**Polar metabolites in human SEM B-ALL cells after copper chelation, antimetabolites or complex IV inhibition**

SEM cells, a B-cell acute lymphoblastic leukemia line, were cultured for about a week with the extracellular copper chelator bathocuproinedisulfonic acid (BCS), or exposed for 24 h to 6-mercaptopurine or methotrexate, singly or combined with BCS, or to the complex IV inhibitor ADDA 5 alone. Copper is required by cytochrome c oxidase, so chelating it is expected to weaken mitochondrial respiration. 6-Mercaptopurine interferes with purine synthesis, and methotrexate blocks folate recycling needed for purine and thymidylate synthesis. Intracellular polar metabolites were quantified by targeted HILIC LC-MS.

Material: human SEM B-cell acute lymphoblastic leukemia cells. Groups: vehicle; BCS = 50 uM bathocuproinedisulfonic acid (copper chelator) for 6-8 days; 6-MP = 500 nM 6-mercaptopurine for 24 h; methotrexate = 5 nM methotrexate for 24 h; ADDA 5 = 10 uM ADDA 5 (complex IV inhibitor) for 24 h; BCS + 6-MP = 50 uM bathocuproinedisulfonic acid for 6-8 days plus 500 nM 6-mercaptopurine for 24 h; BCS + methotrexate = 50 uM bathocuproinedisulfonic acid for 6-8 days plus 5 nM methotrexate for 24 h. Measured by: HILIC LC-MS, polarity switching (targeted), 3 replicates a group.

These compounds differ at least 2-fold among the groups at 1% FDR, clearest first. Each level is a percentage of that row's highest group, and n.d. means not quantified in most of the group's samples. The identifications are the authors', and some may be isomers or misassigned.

name,vehicle,BCS,6-MP,methotrexate,ADDA 5,BCS + 6-MP,BCS + methotrexate
Ureidosuccinic acid,7,100,7,7,11,55,93
AICAR,5,22,14,57,5,12,100
Glycerol 3-phosphate,11,87,19,11,29,100,79
IMP,5,100,24,9,8,62,87
Dihydroorotic acid,7,87,3,3,12,24,100
Sedoheptulose 7-phosphate,18,100,21,19,32,95,91
Aspartic acid,84,16,66,100,51,20,14
Citric acid,95,20,81,100,76,18,16
DHAP,4,61,22,9,17,100,43
Hexose phosphate,24,99,36,28,42,100,98
Phosphoethanolamine,8,26,42,13,21,100,22
UDP-GlcNAc,93,41,88,100,75,53,35
"Fructose 1,6-bisphosphate",47,71,47,45,52,100,71
UTP,69,45,100,77,67,75,46
ATP,92,72,72,100,95,44,73
UDP-hexose,81,53,100,82,73,66,45
Ribose 5-phosphate,34,51,58,29,37,100,46
UMP,51,79,44,36,44,100,70
3-Phosphoglyceric acid,44,98,96,52,68,100,86
Phosphoenolpyruvic acid,42,64,100,45,50,83,55
NADH,49,100,41,48,62,82,85
CMP,53,100,54,67,40,90,70
CAR 4:0,97,86,79,92,86,44,100
Cystathionine,83,58,84,100,45,56,48

Aspartate and citrate fall sharply in all BCS-treated groups, and less with ADDA 5. Ureidosuccinate, dihydroorotate and IMP accumulate with BCS. This fits the known dependence of aspartate production and dihydroorotate oxidation on respiration. AICAR is highest when BCS and methotrexate are combined, consistent with methotrexate blocking the folate-dependent step that consumes it. The BCS exposure lasted about a week, much longer than the 24 h drug treatments.